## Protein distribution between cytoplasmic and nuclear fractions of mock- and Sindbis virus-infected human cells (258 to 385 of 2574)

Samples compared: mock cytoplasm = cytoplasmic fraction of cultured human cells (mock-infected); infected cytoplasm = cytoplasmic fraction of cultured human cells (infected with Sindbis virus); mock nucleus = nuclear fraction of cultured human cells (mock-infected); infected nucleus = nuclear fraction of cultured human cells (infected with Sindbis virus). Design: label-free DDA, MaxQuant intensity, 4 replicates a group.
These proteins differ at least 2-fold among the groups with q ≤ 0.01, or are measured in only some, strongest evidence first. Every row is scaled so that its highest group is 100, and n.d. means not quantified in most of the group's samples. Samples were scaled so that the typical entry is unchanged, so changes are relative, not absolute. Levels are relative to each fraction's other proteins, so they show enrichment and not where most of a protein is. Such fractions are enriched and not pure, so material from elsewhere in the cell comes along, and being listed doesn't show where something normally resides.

PINX1 (PIN2/TERF1-interacting telomerase inhibitor 1) [Q96BK5]: mock cytoplasm = <1, infected cytoplasm = 1, mock nucleus = 100, infected nucleus = 55; SMARCA1 (SWI/SNF-related matrix-associated actin-dependent regulator of chromatin subfamily A member 1) [P28370]: mock cytoplasm = 1, infected cytoplasm = <1, mock nucleus = 100, infected nucleus = 76; AKAP8 (A-kinase anchor protein 8) [O43823]: mock cytoplasm = 3, infected cytoplasm = 6, mock nucleus = 100, infected nucleus = 65; DHX33 (ATP-dependent RNA helicase DHX33) [Q9H6R0]: mock cytoplasm = n.d., infected cytoplasm = <1, mock nucleus = 99, infected nucleus = 100; RACGAP1 (Rac GTPase-activating protein 1) [Q9H0H5]: mock cytoplasm = 3, infected cytoplasm = 2, mock nucleus = 100, infected nucleus = 50; SMU1 (WD40 repeat-containing protein SMU1) [Q2TAY7]: mock cytoplasm = 3, infected cytoplasm = 2, mock nucleus = 100, infected nucleus = 61; ARID2 (AT-rich interactive domain-containing protein 2) [Q68CP9]: mock cytoplasm = <1, infected cytoplasm = n.d., mock nucleus = 95, infected nucleus = 100; SMARCC2 (SWI/SNF complex subunit SMARCC2) [Q8TAQ2]: mock cytoplasm = 4, infected cytoplasm = 3, mock nucleus = 83, infected nucleus = 100; LIG3 (DNA ligase 3) [P49916]: mock cytoplasm = 3, infected cytoplasm = 3, mock nucleus = 70, infected nucleus = 100; ARID1A (AT-rich interactive domain-containing protein 1A) [O14497]: mock cytoplasm = 5, infected cytoplasm = 3, mock nucleus = 97, infected nucleus = 100; SRSF3 (Serine/arginine-rich splicing factor 3) [P84103]: mock cytoplasm = 2, infected cytoplasm = 3, mock nucleus = 91, infected nucleus = 100; RPF2 (Ribosome production factor 2 homolog) [Q9H7B2]: mock cytoplasm = <1, infected cytoplasm = 3, mock nucleus = 100, infected nucleus = 94.
ESF1 (ESF1 homolog) [Q9H501]: mock cytoplasm = 1, infected cytoplasm = 4, mock nucleus = 100, infected nucleus = 14; TOX4 (TOX high mobility group box family member 4) [O94842]: mock cytoplasm = 2, infected cytoplasm = 2, mock nucleus = 100, infected nucleus = 83; DDX50 (ATP-dependent RNA helicase DDX50) [Q9BQ39]: mock cytoplasm = 1, infected cytoplasm = 1, mock nucleus = 100, infected nucleus = 97; SNW1 (SNW domain-containing protein 1) [Q13573]: mock cytoplasm = 3, infected cytoplasm = 3, mock nucleus = 100, infected nucleus = 40; TP53 (Cellular tumor antigen p53) [P04637]: mock cytoplasm = 2, infected cytoplasm = 1, mock nucleus = 82, infected nucleus = 100; MYEF2 (Myelin expression factor 2) [Q9P2K5]: mock cytoplasm = <1, infected cytoplasm = 3, mock nucleus = 100, infected nucleus = 55; SNRNP40 (U5 small nuclear ribonucleoprotein 40 kDa protein) [Q96DI7]: mock cytoplasm = 3, infected cytoplasm = 3, mock nucleus = 100, infected nucleus = 63; SRSF10 (Serine/arginine-rich splicing factor 10) [O75494]: mock cytoplasm = <1, infected cytoplasm = <1, mock nucleus = 81, infected nucleus = 100; PRPF3 (U4/U6 small nuclear ribonucleoprotein Prp3) [O43395]: mock cytoplasm = 3, infected cytoplasm = 3, mock nucleus = 100, infected nucleus = 89; RBM4 (RNA-binding protein 4) [Q9BWF3]: mock cytoplasm = 5, infected cytoplasm = 4, mock nucleus = 83, infected nucleus = 100; NUP54 (Nucleoporin p54) [Q7Z3B4]: mock cytoplasm = 3, infected cytoplasm = 2, mock nucleus = 52, infected nucleus = 100; TXNRD1 (Thioredoxin reductase 1, cytoplasmic) [Q16881]: mock cytoplasm = 84, infected cytoplasm = 100, mock nucleus = <1, infected nucleus = <1.
MTDH (Protein LYRIC) [Q86UE4]: mock cytoplasm = 45, infected cytoplasm = <1, mock nucleus = 100, infected nucleus = n.d.; ZMYM3 (Zinc finger MYM-type protein 3) [Q14202]: mock cytoplasm = n.d., infected cytoplasm = <1, mock nucleus = 100, infected nucleus = 74; WDR33 (pre-mRNA 3' end processing protein WDR33) [Q9C0J8]: mock cytoplasm = <1, infected cytoplasm = 2, mock nucleus = 100, infected nucleus = 57; GNAI2 (Guanine nucleotide-binding protein G(i) subunit alpha-2) [P04899]: mock cytoplasm = 2, infected cytoplasm = 1, mock nucleus = 99, infected nucleus = 100; PELP1 (Proline-, glutamic acid- and leucine-rich protein 1) [Q8IZL8]: mock cytoplasm = 1, infected cytoplasm = 1, mock nucleus = 79, infected nucleus = 100; HNRNPU (Heterogeneous nuclear ribonucleoprotein U) [Q00839]: mock cytoplasm = 3, infected cytoplasm = 8, mock nucleus = 100, infected nucleus = 89; LAS1L (Ribosomal biogenesis protein LAS1L) [Q9Y4W2]: mock cytoplasm = 3, infected cytoplasm = 4, mock nucleus = 100, infected nucleus = 97; SNRPB/SNRPN (Small nuclear ribonucleoprotein-associated proteins B and B') [P14678]: mock cytoplasm = 5, infected cytoplasm = 5, mock nucleus = 100, infected nucleus = 92; HNRNPM (Heterogeneous nuclear ribonucleoprotein M) [P52272]: mock cytoplasm = 3, infected cytoplasm = 9, mock nucleus = 100, infected nucleus = 58; PTPRG (Receptor-type tyrosine-protein phosphatase gamma) [P23470]: mock cytoplasm = 7, infected cytoplasm = <1, mock nucleus = 74, infected nucleus = 100; HNRNPF (Heterogeneous nuclear ribonucleoprotein F) [P52597]: mock cytoplasm = 6, infected cytoplasm = 8, mock nucleus = 100, infected nucleus = 88; SARNP (SAP domain-containing ribonucleoprotein) [P82979]: mock cytoplasm = 4, infected cytoplasm = 4, mock nucleus = 100, infected nucleus = 94.
CUX1 (Homeobox protein cut-like 1) [P39880]: mock cytoplasm = <1, infected cytoplasm = 2, mock nucleus = 51, infected nucleus = 100; REXO4 (RNA exonuclease 4) [Q9GZR2]: mock cytoplasm = <1, infected cytoplasm = <1, mock nucleus = 100, infected nucleus = 54; RIOX1 (Ribosomal oxygenase 1) [Q9H6W3]: mock cytoplasm = <1, infected cytoplasm = 2, mock nucleus = 100, infected nucleus = 40; ZNF346 (Zinc finger protein 346) [Q9UL40]: mock cytoplasm = 2, infected cytoplasm = 2, mock nucleus = 100, infected nucleus = 93; PCM1 (Pericentriolar material 1 protein) [Q15154]: mock cytoplasm = 4, infected cytoplasm = 4, mock nucleus = 100, infected nucleus = 42; SMARCB1 (SWI/SNF-related matrix-associated actin-dependent regulator of chromatin subfamily B member 1) [Q12824]: mock cytoplasm = 2, infected cytoplasm = 1, mock nucleus = 86, infected nucleus = 100; TMEM209 (Transmembrane protein 209) [Q96SK2]: mock cytoplasm = 1, infected cytoplasm = n.d., mock nucleus = 56, infected nucleus = 100; SNRPC (U1 small nuclear ribonucleoprotein C) [P09234]: mock cytoplasm = 4, infected cytoplasm = 4, mock nucleus = 100, infected nucleus = 97; CHERP (Calcium homeostasis endoplasmic reticulum protein) [Q8IWX8]: mock cytoplasm = 4, infected cytoplasm = 5, mock nucleus = 87, infected nucleus = 100; PRPF38A (Pre-mRNA-splicing factor 38A) [Q8NAV1]: mock cytoplasm = 1, infected cytoplasm = 2, mock nucleus = 100, infected nucleus = 81; RPRD2 (Regulation of nuclear pre-mRNA domain-containing protein 2) [Q5VT52]: mock cytoplasm = 2, infected cytoplasm = 5, mock nucleus = 100, infected nucleus = 20; RRBP1 (Ribosome-binding protein 1) [Q9P2E9]: mock cytoplasm = 59, infected cytoplasm = <1, mock nucleus = 100, infected nucleus = n.d..
RBM39 (RNA-binding protein 39) [Q14498]: mock cytoplasm = 5, infected cytoplasm = 7, mock nucleus = 100, infected nucleus = 94; DPF2 (Zinc finger protein ubi-d4) [Q92785]: mock cytoplasm = 3, infected cytoplasm = 1, mock nucleus = 100, infected nucleus = 87; SRRM1 (Serine/arginine repetitive matrix protein 1) [Q8IYB3]: mock cytoplasm = 5, infected cytoplasm = 7, mock nucleus = 81, infected nucleus = 100; RNF2 (E3 ubiquitin-protein ligase RING2) [Q99496]: mock cytoplasm = 3, infected cytoplasm = 3, mock nucleus = 100, infected nucleus = 82; NOL7 (U3 small nucleolar RNA-associated protein NOL7) [Q9UMY1]: mock cytoplasm = 1, infected cytoplasm = n.d., mock nucleus = 100, infected nucleus = 90; HMGN1 (Non-histone chromosomal protein HMG-14) [P05114]: mock cytoplasm = 2, infected cytoplasm = 2, mock nucleus = 99, infected nucleus = 100; THOC7 (THO complex subunit 7) [Q6I9Y2]: mock cytoplasm = <1, infected cytoplasm = n.d., mock nucleus = 75, infected nucleus = 100; RBM25 (RNA-binding protein 25) [P49756]: mock cytoplasm = 2, infected cytoplasm = 3, mock nucleus = 100, infected nucleus = 100; SDAD1 (Protein SDA1 homolog) [Q9NVU7]: mock cytoplasm = 2, infected cytoplasm = 4, mock nucleus = 100, infected nucleus = 97; KAT7 (Histone acetyltransferase KAT7) [O95251]: mock cytoplasm = 2, infected cytoplasm = 1, mock nucleus = 100, infected nucleus = 51; S100A10 (Protein S100-A10) [P60903]: mock cytoplasm = 1, infected cytoplasm = 2, mock nucleus = 100, infected nucleus = 63; FLOT2 (Flotillin-2) [Q14254]: mock cytoplasm = 3, infected cytoplasm = 2, mock nucleus = 73, infected nucleus = 100.
EFTUD2 (116 kDa U5 small nuclear ribonucleoprotein component) [Q15029]: mock cytoplasm = 6, infected cytoplasm = 7, mock nucleus = 100, infected nucleus = 81; RBMXL1 (RNA binding motif protein, X-linked-like-1) [Q96E39]: mock cytoplasm = 1, infected cytoplasm = 6, mock nucleus = 70, infected nucleus = 100; PKP2 (Plakophilin-2) [Q99959]: mock cytoplasm = <1, infected cytoplasm = 2, mock nucleus = 100, infected nucleus = 72; DDX39A (ATP-dependent RNA helicase DDX39A) [O00148]: mock cytoplasm = 4, infected cytoplasm = 6, mock nucleus = 73, infected nucleus = 100; PABPN1/BCL2L2 (Polyadenylate-binding protein 2) [Q86U42]: mock cytoplasm = 5, infected cytoplasm = 4, mock nucleus = 93, infected nucleus = 100; NUP35 (Nucleoporin NUP35) [Q8NFH5]: mock cytoplasm = <1, infected cytoplasm = n.d., mock nucleus = 71, infected nucleus = 100; PRPF31 (U4/U6 small nuclear ribonucleoprotein Prp31) [Q8WWY3]: mock cytoplasm = 4, infected cytoplasm = 2, mock nucleus = 100, infected nucleus = 89; UTP20 (Small subunit processome component 20 homolog) [O75691]: mock cytoplasm = 4, infected cytoplasm = 2, mock nucleus = 100, infected nucleus = 95; POLR1G (DNA-directed RNA polymerase I subunit RPA34) [O15446]: mock cytoplasm = <1, infected cytoplasm = 1, mock nucleus = 77, infected nucleus = 100; KMT2A (Histone-lysine N-methyltransferase 2A) [Q03164]: mock cytoplasm = <1, infected cytoplasm = n.d., mock nucleus = 100, infected nucleus = 73; KNOP1 (Lysine-rich nucleolar protein 1) [Q1ED39]: mock cytoplasm = <1, infected cytoplasm = 2, mock nucleus = 100, infected nucleus = 78; RBFOX2 (RNA binding protein fox-1 homolog 2) [O43251]: mock cytoplasm = 3, infected cytoplasm = 6, mock nucleus = 100, infected nucleus = 78.
UTP18 (U3 small nucleolar RNA-associated protein 18 homolog) [Q9Y5J1]: mock cytoplasm = <1, infected cytoplasm = <1, mock nucleus = 100, infected nucleus = 72; NUP62 (Nuclear pore glycoprotein p62) [P37198]: mock cytoplasm = 3, infected cytoplasm = 3, mock nucleus = 88, infected nucleus = 100; GTPBP4 (GTP-binding protein 4) [Q9BZE4]: mock cytoplasm = 4, infected cytoplasm = 5, mock nucleus = 99, infected nucleus = 100; STRBP (Spermatid perinuclear RNA-binding protein) [Q96SI9]: mock cytoplasm = <1, infected cytoplasm = <1, mock nucleus = 100, infected nucleus = 36; NPM1 (Nucleophosmin) [P06748]: mock cytoplasm = 5, infected cytoplasm = 8, mock nucleus = 96, infected nucleus = 100; ALDH18A1 (Delta-1-pyrroline-5-carboxylate synthase) [P54886]: mock cytoplasm = 6, infected cytoplasm = 5, mock nucleus = 65, infected nucleus = 100; KDM2A (Lysine-specific demethylase 2A) [Q9Y2K7]: mock cytoplasm = 1, infected cytoplasm = n.d., mock nucleus = 87, infected nucleus = 100; SMS (Spermine synthase) [P52788]: mock cytoplasm = 81, infected cytoplasm = 100, mock nucleus = <1, infected nucleus = 1; TJP1 (Tight junction protein 1) [Q07157]: mock cytoplasm = 2, infected cytoplasm = 1, mock nucleus = 80, infected nucleus = 100; TYMS (Thymidylate synthase) [P04818]: mock cytoplasm = 100, infected cytoplasm = 48, mock nucleus = 6, infected nucleus = 1; WDR6 (tRNA (34-2'-O)-methyltransferase regulator WDR6) [Q9NNW5]: mock cytoplasm = 3, infected cytoplasm = <1, mock nucleus = 98, infected nucleus = 100; RAE1 (mRNA export factor RAE1) [P78406]: mock cytoplasm = 4, infected cytoplasm = 4, mock nucleus = 75, infected nucleus = 100.
DDX39B (Spliceosome RNA helicase DDX39B) [Q13838]: mock cytoplasm = 5, infected cytoplasm = 7, mock nucleus = 83, infected nucleus = 100; GNAI1 (Guanine nucleotide-binding protein G(i) subunit alpha-1) [P63096]: mock cytoplasm = 2, infected cytoplasm = 3, mock nucleus = 89, infected nucleus = 100; PARP1 (Poly [ADP-ribose] polymerase 1) [P09874]: mock cytoplasm = 6, infected cytoplasm = 6, mock nucleus = 66, infected nucleus = 100; SMARCE1 (SWI/SNF-related matrix-associated actin-dependent regulator of chromatin subfamily E member 1) [Q969G3]: mock cytoplasm = 4, infected cytoplasm = 2, mock nucleus = 64, infected nucleus = 100; HMGA2 (High mobility group protein HMGI-C) [P52926]: mock cytoplasm = 4, infected cytoplasm = 4, mock nucleus = 97, infected nucleus = 100; MPG (DNA-3-methyladenine glycosylase) [P29372]: mock cytoplasm = 6, infected cytoplasm = 3, mock nucleus = 100, infected nucleus = 71; NUP37 (Nucleoporin Nup37) [Q8NFH4]: mock cytoplasm = 8, infected cytoplasm = 1, mock nucleus = 83, infected nucleus = 100; KIF22 (Kinesin-like protein KIF22) [Q14807]: mock cytoplasm = 1, infected cytoplasm = 1, mock nucleus = 100, infected nucleus = 42; POLDIP3 (Polymerase delta-interacting protein 3) [Q9BY77]: mock cytoplasm = 3, infected cytoplasm = 2, mock nucleus = 100, infected nucleus = 80; BCL7A (B-cell CLL/lymphoma 7 protein family member A) [Q4VC05]: mock cytoplasm = 7, infected cytoplasm = 2, mock nucleus = 100, infected nucleus = 55; USP39 (Ubiquitin carboxyl-terminal hydrolase 39) [Q53GS9]: mock cytoplasm = 2, infected cytoplasm = 2, mock nucleus = 96, infected nucleus = 100; CDC40 (Pre-mRNA-processing factor 17) [O60508]: mock cytoplasm = 4, infected cytoplasm = 2, mock nucleus = 100, infected nucleus = 46.
PHF3 (PHD finger protein 3) [Q92576]: mock cytoplasm = n.d., infected cytoplasm = <1, mock nucleus = 100, infected nucleus = 50; SNRPD3 (Small nuclear ribonucleoprotein Sm D3) [P62318]: mock cytoplasm = 5, infected cytoplasm = 5, mock nucleus = 89, infected nucleus = 100; MMTAG2 (Multiple myeloma tumor-associated protein 2) [Q9BU76]: mock cytoplasm = 2, infected cytoplasm = 2, mock nucleus = 81, infected nucleus = 100; DDX52 (Probable ATP-dependent RNA helicase DDX52) [Q9Y2R4]: mock cytoplasm = <1, infected cytoplasm = <1, mock nucleus = 100, infected nucleus = 74; SNRPD1 (Small nuclear ribonucleoprotein Sm D1) [P62314]: mock cytoplasm = 4, infected cytoplasm = 6, mock nucleus = 97, infected nucleus = 100; NUP85 (Nuclear pore complex protein Nup85) [Q9BW27]: mock cytoplasm = 3, infected cytoplasm = 2, mock nucleus = 49, infected nucleus = 100; EPPK1 (Epiplakin) [P58107]: mock cytoplasm = 2, infected cytoplasm = 5, mock nucleus = 60, infected nucleus = 100; RBBP6 (E3 ubiquitin-protein ligase RBBP6) [Q7Z6E9]: mock cytoplasm = 4, infected cytoplasm = <1, mock nucleus = 81, infected nucleus = 100; ALYREF (THO complex subunit 4) [Q86V81]: mock cytoplasm = 5, infected cytoplasm = 6, mock nucleus = 93, infected nucleus = 100; CPSF1 (Cleavage and polyadenylation specificity factor subunit 1) [Q10570]: mock cytoplasm = 2, infected cytoplasm = 6, mock nucleus = 100, infected nucleus = 87; LYN (Tyrosine-protein kinase Lyn) [P07948]: mock cytoplasm = n.d., infected cytoplasm = 1, mock nucleus = 90, infected nucleus = 100; SCML2 (Sex comb on midleg-like protein 2) [Q9UQR0]: mock cytoplasm = 1, infected cytoplasm = 1, mock nucleus = 100, infected nucleus = 77.
CBX3 (Chromobox protein homolog 3) [Q13185]: mock cytoplasm = 5, infected cytoplasm = 6, mock nucleus = 88, infected nucleus = 100; IRGQ (Immunity-related GTPase family Q protein) [Q8WZA9]: mock cytoplasm = 79, infected cytoplasm = 100, mock nucleus = <1, infected nucleus = 1; GNAI3 (Guanine nucleotide-binding protein G(i) subunit alpha-3) [P08754]: mock cytoplasm = 3, infected cytoplasm = 3, mock nucleus = 90, infected nucleus = 100; BRIX1 (Ribosome biogenesis protein BRX1 homolog) [Q8TDN6]: mock cytoplasm = 2, infected cytoplasm = 5, mock nucleus = 100, infected nucleus = 65; WDR3 (WD repeat-containing protein 3) [Q9UNX4]: mock cytoplasm = <1, infected cytoplasm = 2, mock nucleus = 88, infected nucleus = 100; DDX54 (ATP-dependent RNA helicase DDX54) [Q8TDD1]: mock cytoplasm = <1, infected cytoplasm = <1, mock nucleus = 47, infected nucleus = 100; SMCHD1 (Structural maintenance of chromosomes flexible hinge domain-containing protein 1) [A6NHR9]: mock cytoplasm = 6, infected cytoplasm = 6, mock nucleus = 76, infected nucleus = 100; PML (Protein PML) [P29590]: mock cytoplasm = 4, infected cytoplasm = 1, mock nucleus = 88, infected nucleus = 100; ILK (Scaffold protein ILK) [Q13418]: mock cytoplasm = 88, infected cytoplasm = 100, mock nucleus = 3, infected nucleus = 4; CIZ1 (Cip1-interacting zinc finger protein) [Q9ULV3]: mock cytoplasm = 3, infected cytoplasm = 3, mock nucleus = 100, infected nucleus = 59; HNRNPD (Heterogeneous nuclear ribonucleoprotein D0) [Q14103]: mock cytoplasm = 6, infected cytoplasm = 11, mock nucleus = 100, infected nucleus = 100; PRPF4 (U4/U6 small nuclear ribonucleoprotein Prp4) [O43172]: mock cytoplasm = 5, infected cytoplasm = 6, mock nucleus = 100, infected nucleus = 88.
RFC2 (Replication factor C subunit 2) [P35250]: mock cytoplasm = 6, infected cytoplasm = 2, mock nucleus = 77, infected nucleus = 100; DDX41 (Probable ATP-dependent RNA helicase DDX41) [Q9UJV9]: mock cytoplasm = 3, infected cytoplasm = 3, mock nucleus = 100, infected nucleus = 67; RFC1 (Replication factor C subunit 1) [P35251]: mock cytoplasm = 5, infected cytoplasm = 2, mock nucleus = 89, infected nucleus = 100; CHAF1A (Chromatin assembly factor 1 subunit A) [Q13111]: mock cytoplasm = 2, infected cytoplasm = 2, mock nucleus = 100, infected nucleus = 91; CHD1 (Chromodomain-helicase-DNA-binding protein 1) [O14646]: mock cytoplasm = 6, infected cytoplasm = 4, mock nucleus = 100, infected nucleus = 84; CHAF1B (Chromatin assembly factor 1 subunit B) [Q13112]: mock cytoplasm = 8, infected cytoplasm = 3, mock nucleus = 90, infected nucleus = 100; KIAA1671 (Uncharacterized protein KIAA1671) [Q9BY89]: mock cytoplasm = 5, infected cytoplasm = 2, mock nucleus = 78, infected nucleus = 100; TFAM (Transcription factor A, mitochondrial) [Q00059]: mock cytoplasm = 7, infected cytoplasm = 6, mock nucleus = 56, infected nucleus = 100.